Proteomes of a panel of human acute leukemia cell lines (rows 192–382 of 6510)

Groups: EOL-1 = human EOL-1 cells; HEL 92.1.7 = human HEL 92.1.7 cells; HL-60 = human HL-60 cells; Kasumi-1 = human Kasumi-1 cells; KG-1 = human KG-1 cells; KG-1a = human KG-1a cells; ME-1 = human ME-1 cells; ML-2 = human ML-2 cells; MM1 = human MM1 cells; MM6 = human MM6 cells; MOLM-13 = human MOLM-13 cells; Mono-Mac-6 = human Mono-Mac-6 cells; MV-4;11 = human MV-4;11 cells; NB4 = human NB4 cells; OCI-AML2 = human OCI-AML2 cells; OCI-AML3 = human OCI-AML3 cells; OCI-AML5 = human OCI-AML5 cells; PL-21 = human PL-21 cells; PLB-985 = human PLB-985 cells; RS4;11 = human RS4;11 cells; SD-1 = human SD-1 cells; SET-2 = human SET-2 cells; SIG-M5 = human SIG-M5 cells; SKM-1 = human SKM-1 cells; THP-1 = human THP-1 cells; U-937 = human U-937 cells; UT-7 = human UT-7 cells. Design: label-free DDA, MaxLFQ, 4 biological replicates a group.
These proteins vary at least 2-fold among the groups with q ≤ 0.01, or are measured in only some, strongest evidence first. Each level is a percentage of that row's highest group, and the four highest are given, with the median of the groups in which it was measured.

Gene name	Name	Levels
ANXA4	Annexin A4	THP-1 (100), ME-1 (77), SD-1 (51), MV-4;11 (48), median of 27 (32)
CIT	Citron Rho-interacting kinase	ML-2 (100), OCI-AML3 (46), SIG-M5 (25), HEL 92.1.7 (21), median of 27 (10)
ITPR2	Inositol 1,4,5-trisphosphate-gated calcium channel ITPR2	NB4 (100), SD-1 (88), KG-1a (88), HL-60 (86), median of 27 (8)
PRAM1	PML-RARA-regulated adapter molecule 1	U-937 (100), SIG-M5 (69), SKM-1 (60), PLB-985 (46), median of 23 (17)
SFXN1	Sideroflexin-1	HL-60 (100), KG-1a (90), KG-1 (83), PLB-985 (73), median of 27 (47)
RNASET2	Ribonuclease T2	HL-60 (100), MOLM-13 (96), THP-1 (91), MV-4;11 (66), median of 26 (24)
RTN1	Reticulon-1	SET-2 (100), HEL 92.1.7 (74), UT-7 (14), SKM-1 (10), median of 27 (4)
SERPINB9	Serpin B9	SET-2 (100), UT-7 (38), OCI-AML3 (23), ME-1 (23), median of 10 (3)
ACO1	Cytoplasmic aconitate hydratase	HEL 92.1.7 (100), KG-1a (41), PL-21 (36), UT-7 (36), median of 27 (23)
ICAM3	Intercellular adhesion molecule 3	SKM-1 (100), MM1 (58), ME-1 (49), SD-1 (33), median of 24 (8)
ETV6	Transcription factor ETV6	ME-1 (100), Kasumi-1 (43), SET-2 (34), HL-60 (33), median of 26 (19)
ERMP1	Endoplasmic reticulum metallopeptidase 1	UT-7 (100), MM1 (81), SET-2 (70), Mono-Mac-6 (64), median of 27 (24)
WDFY1	WD repeat and FYVE domain-containing protein 1	MM1 (100), OCI-AML3 (83), Mono-Mac-6 (82), MM6 (57), median of 26 (20)
ASPH	Aspartyl/asparaginyl beta-hydroxylase	KG-1 (100), MM1 (70), KG-1a (52), Kasumi-1 (32), median of 27 (15)
GSTM1	Glutathione S-transferase Mu 1	Kasumi-1 (100), EOL-1 (68), HEL 92.1.7 (61), KG-1a (60), median of 20 (13)
H3C1	Histone H3.1	RS4;11 (100), EOL-1 (89), ME-1 (66), HL-60 (65), median of 27 (36)
SERPINB8	Serpin B8	MM1 (100), OCI-AML2 (83), SIG-M5 (66), OCI-AML3 (35), median of 27 (23)
PIK3CD	Phosphatidylinositol 4,5-bisphosphate 3-kinase catalytic subunit delta isoform	EOL-1 (100), SKM-1 (86), ML-2 (83), RS4;11 (77), median of 26 (49)
PIK3CG	Phosphatidylinositol 4,5-bisphosphate 3-kinase catalytic subunit gamma isoform	OCI-AML3 (100), RS4;11 (52), OCI-AML2 (47), ML-2 (44), median of 27 (21)
ALOX5AP	Arachidonate 5-lipoxygenase-activating protein	Mono-Mac-6 (100), MM6 (93), SIG-M5 (56), MM1 (39), median of 19 (12)
IL16	Pro-interleukin-16	KG-1 (100), KG-1a (48), U-937 (31), SD-1 (30), median of 27 (15)
G3BP1	Ras GTPase-activating protein-binding protein 1	RS4;11 (100), PLB-985 (82), UT-7 (82), SD-1 (80), median of 27 (58)
HLA-DPA1	HLA class II histocompatibility antigen, DP alpha 1 chain	SD-1 (100), MM1 (53), ME-1 (31), SET-2 (4), median of 8 (4)
CRYBG1	Beta/gamma crystallin domain-containing protein 1	MM1 (100), MM6 (89), ML-2 (72), Mono-Mac-6 (72), median of 24 (22)
MYO6	Unconventional myosin-VI	THP-1 (100), SD-1 (88), ML-2 (12), SET-2 (11), median of 14 (<1)
ACY1	Aminoacylase-1	OCI-AML3 (100), MM1 (100), SIG-M5 (86), Kasumi-1 (65), median of 27 (34)
PALM2AKAP2	PALM2-AKAP2 fusion protein	U-937 (100), UT-7 (63), OCI-AML5 (50), OCI-AML2 (39), median of 27 (27)
NR3C1	Glucocorticoid receptor	RS4;11 (100), MV-4;11 (58), SD-1 (39), ML-2 (34), median of 26 (22)
PRXL2A	Peroxiredoxin-like 2A	SET-2 (100), SKM-1 (25), MM1 (23), KG-1 (22), median of 17 (13)
LIMA1	LIM domain and actin-binding protein 1	SD-1 (100), SET-2 (77), HEL 92.1.7 (74), RS4;11 (54), median of 27 (22)
GRN	Progranulin	MM1 (100), ML-2 (61), Mono-Mac-6 (52), OCI-AML3 (50), median of 27 (22)
LY75	Lymphocyte antigen 75	ME-1 (100), SD-1 (95), MM1 (63), OCI-AML2 (51), median of 27 (24)
HLA-C	HLA class I histocompatibility antigen, C alpha chain	SD-1 (100), SET-2 (82), MM1 (75), SKM-1 (71), median of 27 (31)
CD2AP	CD2-associated protein	SET-2 (100), HEL 92.1.7 (73), UT-7 (68), KG-1a (60), median of 27 (25)
DENND3	DENN domain-containing protein 3	MV-4;11 (100), MOLM-13 (83), KG-1a (64), U-937 (58), median of 27 (35)
RAB27A	Ras-related protein Rab-27A	MM6 (100), U-937 (87), MM1 (71), Mono-Mac-6 (71), median of 27 (24)
UTRN	Utrophin	MM6 (100), Mono-Mac-6 (91), EOL-1 (68), THP-1 (63), median of 27 (34)
IGFBP2	Insulin-like growth factor-binding protein 2	NB4 (100), SKM-1 (60), HL-60 (49), ME-1 (42), median of 26 (6)
CD68	Macrosialin	MM1 (100), ML-2 (66), THP-1 (51), OCI-AML3 (50), median of 20 (8)
CDK6	Cyclin-dependent kinase 6	KG-1a (100), RS4;11 (95), KG-1 (94), Kasumi-1 (89), median of 27 (37)
GSE1	Genetic suppressor element 1	HEL 92.1.7 (100), SET-2 (67), UT-7 (57), THP-1 (25), median of 27 (14)
GRAMD4	GRAM domain-containing protein 4	ML-2 (100), HL-60 (41), PLB-985 (28), OCI-AML3 (28), median of 25 (12)
HCK	Tyrosine-protein kinase HCK	MV-4;11 (100), MOLM-13 (71), ML-2 (47), EOL-1 (38), median of 22 (5)
DMXL2	DmX-like protein 2	U-937 (100), MM6 (98), Mono-Mac-6 (44), ML-2 (40), median of 25 (6)
HLTF	Helicase-like transcription factor	SET-2 (100), HEL 92.1.7 (83), UT-7 (79), RS4;11 (39), median of 26 (14)
FADS2	Acyl-CoA 6-desaturase	SET-2 (100), HEL 92.1.7 (76), UT-7 (64), KG-1a (59), median of 27 (26)
RAB44	Ras-related protein Rab-44	OCI-AML2 (100), SKM-1 (67), Kasumi-1 (58), PL-21 (55), median of 24 (33)
SYK	Tyrosine-protein kinase SYK	OCI-AML2 (100), OCI-AML5 (89), SIG-M5 (88), MV-4;11 (81), median of 27 (54)
CD109	CD109 antigen	UT-7 (100), KG-1a (67), ME-1 (40), SET-2 (35), median of 14 (5)
CAPG	Macrophage-capping protein	MM1 (100), Mono-Mac-6 (95), U-937 (66), SKM-1 (58), median of 26 (30)
MTAP	S-methyl-5'-thioadenosine phosphorylase	ME-1 (100), SKM-1 (86), MM1 (80), MM6 (74), median of 24 (47)
CYFIP2	Cytoplasmic FMR1-interacting protein 2	RS4;11 (100), SD-1 (79), KG-1a (56), SKM-1 (53), median of 22 (12)
DDAH2	Putative hydrolase DDAH2	UT-7 (100), RS4;11 (79), Kasumi-1 (74), ME-1 (74), median of 19 (18)
APOBR	Apolipoprotein B receptor	OCI-AML2 (100), MM1 (89), ML-2 (86), OCI-AML3 (83), median of 27 (40)
CD59	CD59 glycoprotein	SKM-1 (100), SD-1 (52), RS4;11 (52), NB4 (50), median of 21 (9)
CYFIP1	Cytoplasmic FMR1-interacting protein 1	RS4;11 (100), ME-1 (81), MOLM-13 (56), Kasumi-1 (55), median of 27 (42)
UGDH	UDP-glucose 6-dehydrogenase	SD-1 (100), PL-21 (46), NB4 (45), SKM-1 (40), median of 27 (22)
CA8	Carbonic anhydrase-related protein	EOL-1 (100), KG-1 (69), ME-1 (61), UT-7 (45), median of 17 (21)
LCP1	Plastin-2	PL-21 (100), SD-1 (78), MOLM-13 (76), PLB-985 (75), median of 27 (52)
PYCARD	Apoptosis-associated speck-like protein containing a CARD	MV-4;11 (100), MOLM-13 (97), OCI-AML2 (88), OCI-AML3 (79), median of 27 (43)
SEPTIN11	Septin-11	ME-1 (100), SKM-1 (90), HEL 92.1.7 (88), OCI-AML5 (87), median of 25 (47)
GMIP	GEM-interacting protein	OCI-AML5 (100), EOL-1 (69), MV-4;11 (68), OCI-AML2 (66), median of 27 (30)
PAK1	Serine/threonine-protein kinase PAK 1	SKM-1 (100), SD-1 (77), KG-1a (46), OCI-AML2 (33), median of 27 (16)
CORO1B	Coronin-1B	MV-4;11 (100), OCI-AML3 (98), MM1 (82), ML-2 (79), median of 27 (43)
ARHGAP30	Rho GTPase-activating protein 30	Mono-Mac-6 (100), OCI-AML2 (91), MM6 (74), OCI-AML3 (72), median of 27 (36)
ACAP1	Arf-GAP with coiled-coil, ANK repeat and PH domain-containing protein 1	SD-1 (100), SET-2 (45), MOLM-13 (40), KG-1 (40), median of 23 (23)
CBS	Cystathionine beta-synthase	KG-1 (100), SET-2 (72), OCI-AML3 (70), OCI-AML5 (44), median of 18 (20)
CD93	Complement component C1q receptor	U-937 (100), KG-1a (15), MM6 (10), OCI-AML2 (10), median of 14 (3)
PAN3	PAN2-PAN3 deadenylation complex subunit PAN3	MM6 (100), Mono-Mac-6 (85), RS4;11 (32), ML-2 (16), median of 27 (7)
SERPINB10	Serpin B10	MM1 (100), PL-21 (31), HL-60 (28), OCI-AML3 (21), median of 21 (3)
KYNU	Kynureninase	SD-1 (100), MV-4;11 (96), SET-2 (81), THP-1 (52), median of 17 (10)
KCTD12	BTB/POZ domain-containing protein KCTD12	SIG-M5 (100), OCI-AML3 (97), OCI-AML2 (49), SKM-1 (38), median of 17 (9)
DCPS	m7GpppX diphosphatase	KG-1a (100), OCI-AML2 (78), ME-1 (75), SKM-1 (73), median of 27 (51)
ERLIN1	Erlin-1	HL-60 (100), ML-2 (67), PL-21 (51), U-937 (49), median of 27 (31)
USP15	Ubiquitin carboxyl-terminal hydrolase 15	UT-7 (100), SET-2 (76), SD-1 (56), MM6 (49), median of 26 (41)
RAB31	Ras-related protein Rab-31	SKM-1 (100), OCI-AML5 (46), THP-1 (36), HEL 92.1.7 (30), median of 24 (8)
LPXN	Leupaxin	MM6 (100), Mono-Mac-6 (88), U-937 (64), KG-1a (56), median of 26 (19)
CAT	Catalase	MM1 (100), Mono-Mac-6 (50), PLB-985 (48), MM6 (39), median of 27 (18)
PSMB9	Proteasome subunit beta type-9	MM1 (100), SET-2 (72), SD-1 (63), KG-1a (56), median of 26 (22)
HSPA4L	Heat shock 70 kDa protein 4L	OCI-AML2 (100), OCI-AML5 (90), HL-60 (90), SKM-1 (83), median of 27 (30)
YOD1	Ubiquitin thioesterase OTU1	HEL 92.1.7 (100), SET-2 (64), UT-7 (55), MM6 (12), median of 21 (4)
SASH3	SAM and SH3 domain-containing protein 3	RS4;11 (100), SD-1 (53), ME-1 (50), KG-1a (49), median of 27 (18)
RCN1	Reticulocalbin-1	ME-1 (100), RS4;11 (67), SET-2 (64), MM1 (56), median of 26 (25)
SLC12A6	Solute carrier family 12 member 6	SET-2 (100), UT-7 (51), SD-1 (23), OCI-AML2 (12), median of 25 (7)
CMBL	Carboxymethylenebutenolidase homolog	SET-2 (100), UT-7 (85), ME-1 (60), HEL 92.1.7 (38), median of 17 (8)
ABCC4	ATP-binding cassette sub-family C member 4	SET-2 (100), HEL 92.1.7 (62), ME-1 (47), HL-60 (45), median of 27 (12)
ASAH1	Acid ceramidase	ME-1 (100), U-937 (97), MM1 (81), PL-21 (57), median of 27 (28)
PFKM	ATP-dependent 6-phosphofructokinase, muscle type	RS4;11 (100), SET-2 (71), SD-1 (57), HEL 92.1.7 (52), median of 25 (10)
FCHSD2	F-BAR and double SH3 domains protein 2	ME-1 (100), KG-1a (89), OCI-AML5 (78), KG-1 (35), median of 26 (5)
CASP2	Caspase-2	RS4;11 (100), PL-21 (89), ML-2 (51), U-937 (44), median of 27 (30)
CKMT1A	Creatine kinase U-type, mitochondrial	PLB-985 (100), SKM-1 (8), SIG-M5 (3), U-937 (<1), median of 8 (<1)
DOCK10	Dedicator of cytokinesis protein 10	OCI-AML2 (100), OCI-AML3 (85), MM1 (74), Mono-Mac-6 (74), median of 27 (26)
OXCT1	Succinyl-CoA:3-ketoacid coenzyme A transferase 1, mitochondrial	HL-60 (100), PL-21 (86), PLB-985 (67), OCI-AML3 (63), median of 27 (36)
APP	Amyloid-beta precursor protein	HL-60 (100), Kasumi-1 (92), SKM-1 (60), SET-2 (58), median of 22 (15)
ARHGAP4	Rho GTPase-activating protein 4	MV-4;11 (100), ML-2 (77), OCI-AML2 (73), MM1 (66), median of 27 (45)
STAT5A	Signal transducer and activator of transcription 5A	ME-1 (100), UT-7 (93), SET-2 (87), Kasumi-1 (66), median of 27 (19)
MT2A/MT1G	Metallothionein-2	NB4 (100), MV-4;11 (84), SIG-M5 (64), KG-1a (63), median of 25 (37)
RETN	Resistin	SIG-M5 (100), NB4 (13), U-937 (11), PL-21 (8), median of 8 (2)
ACAA2	3-ketoacyl-CoA thiolase, mitochondrial	ME-1 (100), MM1 (100), RS4;11 (89), Kasumi-1 (79), median of 27 (44)
STXBP5	Syntaxin-binding protein 5	UT-7 (100), MM6 (68), Mono-Mac-6 (47), SET-2 (41), median of 26 (13)
DYSF	Dysferlin	MOLM-13 (100), ME-1 (89), SKM-1 (65), OCI-AML2 (29), median of 20 (11)
ISYNA1	Inositol-3-phosphate synthase 1	SET-2 (100), UT-7 (98), HEL 92.1.7 (66), THP-1 (39), median of 15 (20)
PCNT	Pericentrin	HEL 92.1.7 (100), SET-2 (99), UT-7 (59), OCI-AML2 (35), median of 27 (18)
ITPR1	Inositol 1,4,5-trisphosphate-gated calcium channel ITPR1	OCI-AML2 (100), ME-1 (70), THP-1 (59), HL-60 (51), median of 27 (27)
PYCR3	Pyrroline-5-carboxylate reductase 3	KG-1 (100), OCI-AML3 (80), MV-4;11 (67), OCI-AML2 (60), median of 27 (26)
LRRC8C	Volume-regulated anion channel subunit LRRC8C	MM1 (100), MV-4;11 (72), ML-2 (71), MOLM-13 (67), median of 27 (23)
MYO1G	Unconventional myosin-Ig	MV-4;11 (100), MM1 (91), HL-60 (91), Mono-Mac-6 (86), median of 27 (59)
CNN2	Calponin-2	SD-1 (100), SKM-1 (91), THP-1 (86), UT-7 (73), median of 27 (52)
ERAP2	Endoplasmic reticulum aminopeptidase 2	HL-60 (100), SD-1 (60), ME-1 (48), PL-21 (44), median of 23 (17)
AIF1	Allograft inflammatory factor 1	MOLM-13 (100), ML-2 (100), MV-4;11 (91), OCI-AML2 (61), median of 22 (36)
BTK	Tyrosine-protein kinase BTK	UT-7 (100), SET-2 (69), RS4;11 (69), U-937 (63), median of 27 (39)
CD38	ADP-ribosyl cyclase/cyclic ADP-ribose hydrolase 1	OCI-AML3 (100), OCI-AML2 (81), RS4;11 (74), UT-7 (63), median of 23 (29)
TNKS1BP1	182 kDa tankyrase-1-binding protein	UT-7 (100), KG-1a (70), SET-2 (63), OCI-AML3 (47), median of 27 (31)
QPRT	Nicotinate-nucleotide pyrophosphorylase [carboxylating]	MM1 (100), RS4;11 (34), ME-1 (31), MM6 (29), median of 21 (14)
MBLAC2	Acyl-coenzyme A thioesterase MBLAC2	ME-1 (100), Kasumi-1 (47), HL-60 (47), RS4;11 (38), median of 27 (19)
NCF4	Neutrophil cytosol factor 4	OCI-AML5 (100), SKM-1 (71), OCI-AML3 (62), SD-1 (61), median of 27 (32)
ADGRE5	Adhesion G protein-coupled receptor E5	MV-4;11 (100), MOLM-13 (83), KG-1a (81), ML-2 (66), median of 27 (33)
GTSF1	Gametocyte-specific factor 1	ML-2 (100), THP-1 (86), NB4 (85), Kasumi-1 (82), median of 17 (41)
CYP51A1	Lanosterol 14-alpha demethylase	MOLM-13 (100), MV-4;11 (98), ML-2 (75), KG-1 (64), median of 27 (44)
PLXNB2	Plexin-B2	SKM-1 (100), SD-1 (93), THP-1 (91), ML-2 (82), median of 27 (54)
NUCB2	Nucleobindin-2	ML-2 (100), HL-60 (90), Mono-Mac-6 (74), NB4 (65), median of 27 (48)
HMOX1	Heme oxygenase 1	SD-1 (100), U-937 (14), ML-2 (14), THP-1 (9), median of 13 (5)
PBK	Lymphokine-activated killer T-cell-originated protein kinase	RS4;11 (100), U-937 (66), EOL-1 (45), OCI-AML3 (44), median of 24 (29)
ME1	NADP-dependent malic enzyme	ME-1 (100), NB4 (29), SD-1 (24), Mono-Mac-6 (21), median of 17 (9)
TRIM22	E3 ubiquitin-protein ligase TRIM22	SIG-M5 (100), SD-1 (79), EOL-1 (71), OCI-AML2 (65), median of 23 (28)
ARSB	Arylsulfatase B	ML-2 (100), EOL-1 (87), PL-21 (73), MOLM-13 (71), median of 27 (30)
BMP2K	BMP-2-inducible protein kinase	UT-7 (100), HEL 92.1.7 (74), SET-2 (53), KG-1a (45), median of 26 (8)
FUCA1	Tissue alpha-L-fucosidase	Mono-Mac-6 (100), MM1 (72), MM6 (55), ML-2 (22), median of 26 (6)
TCIRG1	V-type proton ATPase 116 kDa subunit a 3	ML-2 (100), SKM-1 (85), OCI-AML3 (82), MM1 (75), median of 25 (29)
GNG2	Guanine nucleotide-binding protein G(I)/G(S)/G(O) subunit gamma-2	KG-1a (100), KG-1 (54), UT-7 (31), Kasumi-1 (31), median of 20 (9)
GPX7	Glutathione peroxidase 7	Kasumi-1 (100), ME-1 (91), THP-1 (75), KG-1a (73), median of 22 (41)
FHL1	Four and a half LIM domains protein 1	KG-1a (100), RS4;11 (70), Kasumi-1 (38), SKM-1 (35), median of 17 (14)
NIBAN1	Protein Niban 1	OCI-AML5 (100), SKM-1 (90), SD-1 (81), U-937 (56), median of 27 (33)
ALDH5A1	Succinate-semialdehyde dehydrogenase, mitochondrial	HL-60 (100), KG-1 (85), KG-1a (60), RS4;11 (47), median of 26 (17)
MMAB	Corrinoid adenosyltransferase MMAB	ML-2 (100), HL-60 (68), MOLM-13 (52), RS4;11 (45), median of 27 (20)
PLIN2	Perilipin-2	ME-1 (100), SKM-1 (53), UT-7 (52), Kasumi-1 (46), median of 24 (18)
PSMB10	Proteasome subunit beta type-10	SD-1 (100), MM1 (80), THP-1 (79), PL-21 (70), median of 27 (42)
UBA7	Ubiquitin-like modifier-activating enzyme 7	SD-1 (100), SET-2 (95), ML-2 (92), MM1 (86), median of 26 (41)
CST7	Cystatin-F	U-937 (100), Mono-Mac-6 (39), EOL-1 (37), PLB-985 (36), median of 17 (20)
AK4	Adenylate kinase 4, mitochondrial	KG-1 (100), KG-1a (87), HEL 92.1.7 (69), ME-1 (65), median of 27 (23)
RPL22L1	Ribosomal protein eL22-like	ML-2 (100), OCI-AML2 (83), SD-1 (55), OCI-AML5 (46), median of 14 (11)
ITGB1	Integrin beta-1	Kasumi-1 (100), THP-1 (75), OCI-AML3 (71), MM1 (62), median of 27 (39)
HSD17B11	Estradiol 17-beta-dehydrogenase 11	HL-60 (100), Kasumi-1 (67), MM1 (66), EOL-1 (61), median of 27 (36)
CTSW	Cathepsin W	KG-1a (100), KG-1 (97), ME-1 (48), NB4 (35), median of 10 (8)
CAST	Calpastatin	UT-7 (100), SET-2 (48), SD-1 (47), MM1 (37), median of 26 (17)
CSTB	Cystatin-B	SET-2 (100), Mono-Mac-6 (77), MM6 (73), U-937 (68), median of 27 (34)
ARID3A	AT-rich interactive domain-containing protein 3A	SKM-1 (100), OCI-AML5 (98), SIG-M5 (96), OCI-AML2 (94), median of 26 (52)
ACSL1	Long-chain-fatty-acid--CoA ligase 1	MM6 (100), Mono-Mac-6 (86), OCI-AML3 (58), PL-21 (48), median of 27 (25)
IRAG2	Inositol 1,4,5-triphosphate receptor associated 2	RS4;11 (100), SD-1 (28), MOLM-13 (27), MM6 (21), median of 27 (11)
SHTN1	Shootin-1	OCI-AML3 (100), SKM-1 (94), OCI-AML2 (57), OCI-AML5 (54), median of 22 (13)
ARRB1	Beta-arrestin-1	ME-1 (100), KG-1a (71), SET-2 (58), KG-1 (53), median of 27 (26)
ECI2	Enoyl-CoA delta isomerase 2	KG-1a (100), UT-7 (79), NB4 (59), Kasumi-1 (56), median of 24 (22)
MORC3	MORC family CW-type zinc finger protein 3	SET-2 (100), UT-7 (69), Mono-Mac-6 (38), HEL 92.1.7 (33), median of 27 (22)
QSOX2	Sulfhydryl oxidase 2	HL-60 (100), ML-2 (39), PLB-985 (35), UT-7 (33), median of 27 (17)
PARP14	Protein mono-ADP-ribosyltransferase PARP14	SET-2 (100), KG-1a (77), KG-1 (33), Mono-Mac-6 (20), median of 25 (10)
NT5DC1	5'-nucleotidase domain-containing protein 1	SD-1 (100), SKM-1 (62), PL-21 (61), OCI-AML5 (56), median of 27 (35)
PLCG1	1-phosphatidylinositol 4,5-bisphosphate phosphodiesterase gamma-1	Kasumi-1 (100), KG-1 (99), KG-1a (79), MM6 (75), median of 27 (29)
VWA8	von Willebrand factor A domain-containing protein 8	HL-60 (100), PLB-985 (78), KG-1 (62), SET-2 (55), median of 27 (28)
GNPDA1	Glucosamine-6-phosphate deaminase 1	PLB-985 (100), Kasumi-1 (71), OCI-AML5 (64), PL-21 (50), median of 26 (22)
HSD17B12	Very-long-chain 3-oxoacyl-CoA reductase	ME-1 (100), HL-60 (84), Kasumi-1 (73), MOLM-13 (62), median of 27 (40)
TP53	Cellular tumor antigen p53	NB4 (100), SKM-1 (92), Mono-Mac-6 (39), Kasumi-1 (36), median of 22 (5)
BLMH	Bleomycin hydrolase	ME-1 (100), KG-1a (81), RS4;11 (75), SET-2 (75), median of 27 (51)
HEXB	Beta-hexosaminidase subunit beta	MM1 (100), Mono-Mac-6 (40), U-937 (40), MOLM-13 (33), median of 27 (15)
PLAUR	Urokinase plasminogen activator surface receptor	MOLM-13 (100), U-937 (67), PL-21 (43), SIG-M5 (40), median of 24 (19)
PYCR1	Pyrroline-5-carboxylate reductase 1, mitochondrial	HL-60 (100), PLB-985 (80), KG-1 (57), ME-1 (54), median of 24 (33)
H1-5	Histone H1.5	PL-21 (100), OCI-AML2 (95), ML-2 (93), MOLM-13 (87), median of 27 (77)
SCRIB	Protein scribble homolog	OCI-AML3 (100), SIG-M5 (84), SKM-1 (80), MOLM-13 (75), median of 27 (52)
SKAP2	Src kinase-associated phosphoprotein 2	U-937 (100), SKM-1 (96), PLB-985 (58), ME-1 (47), median of 24 (29)
CASP1	Caspase-1	Mono-Mac-6 (100), KG-1a (99), OCI-AML3 (79), MM1 (77), median of 26 (33)
IKBIP	Inhibitor of nuclear factor kappa-B kinase-interacting protein	SIG-M5 (100), HL-60 (94), OCI-AML2 (71), ML-2 (64), median of 27 (27)
IGF2BP3	Insulin-like growth factor 2 mRNA-binding protein 3	NB4 (100), SET-2 (91), Kasumi-1 (84), OCI-AML5 (70), median of 26 (24)
PCM1	Pericentriolar material 1 protein	SIG-M5 (100), OCI-AML3 (84), UT-7 (82), RS4;11 (81), median of 27 (66)
UBE2C	Ubiquitin-conjugating enzyme E2 C	THP-1 (100), PLB-985 (83), SIG-M5 (61), Kasumi-1 (48), median of 26 (19)
PDLIM7	PDZ and LIM domain protein 7	UT-7 (100), OCI-AML3 (67), THP-1 (45), SKM-1 (44), median of 26 (20)
CLEC11A	C-type lectin domain family 11 member A	MM1 (100), ML-2 (67), Kasumi-1 (57), NB4 (55), median of 25 (28)
RPS4Y1	Small ribosomal subunit protein eS4, Y isoform 1	THP-1 (100), MV-4;11 (83), HEL 92.1.7 (79), MOLM-13 (65), median of 18 (24)
LMO7	LIM domain only protein 7	SKM-1 (100), U-937 (60), ML-2 (50), SD-1 (42), median of 22 (12)
HVCN1	Voltage-gated hydrogen channel 1	NB4 (100), MOLM-13 (52), SD-1 (36), MM1 (33), median of 21 (20)
RAB8A	Ras-related protein Rab-8A	EOL-1 (100), HL-60 (73), UT-7 (73), SD-1 (70), median of 27 (43)
HMGN5	High mobility group nucleosome-binding domain-containing protein 5	SKM-1 (100), SET-2 (91), Kasumi-1 (89), HL-60 (72), median of 27 (29)
EHHADH	Peroxisomal bifunctional enzyme	MM1 (100), THP-1 (54), MOLM-13 (39), SIG-M5 (38), median of 22 (17)
NFKB2	Nuclear factor NF-kappa-B p100 subunit	SD-1 (100), KG-1a (27), SET-2 (24), NB4 (23), median of 25 (13)
IL4I1	L-amino-acid oxidase	SD-1 (100), MOLM-13 (47), MV-4;11 (13), MM1 (2), median of 12 (<1)
PSTPIP2	Proline-serine-threonine phosphatase-interacting protein 2	SET-2 (100), HEL 92.1.7 (81), ME-1 (76), UT-7 (73), median of 27 (24)
ECE1	Endothelin-converting enzyme 1	SET-2 (100), SD-1 (21), UT-7 (19), HEL 92.1.7 (13), median of 14 (3)
TPM4	Tropomyosin alpha-4 chain	KG-1a (100), SET-2 (50), UT-7 (46), KG-1 (42), median of 27 (16)
USP11	Ubiquitin carboxyl-terminal hydrolase 11	RS4;11 (100), SET-2 (67), UT-7 (64), NB4 (54), median of 27 (25)
LGALS9	Galectin-9	SIG-M5 (100), ME-1 (77), MV-4;11 (74), OCI-AML2 (56), median of 25 (38)
EPHX1	Epoxide hydrolase 1	ML-2 (100), THP-1 (74), OCI-AML3 (74), HL-60 (69), median of 27 (33)
PTPRCAP	Protein tyrosine phosphatase receptor type C-associated protein	RS4;11 (100), KG-1a (58), KG-1 (35), ME-1 (31), median of 11 (24)
SELENBP1	Methanethiol oxidase	HEL 92.1.7 (100), SET-2 (<1), THP-1 (<1), EOL-1 (<1), median of 7 (<1)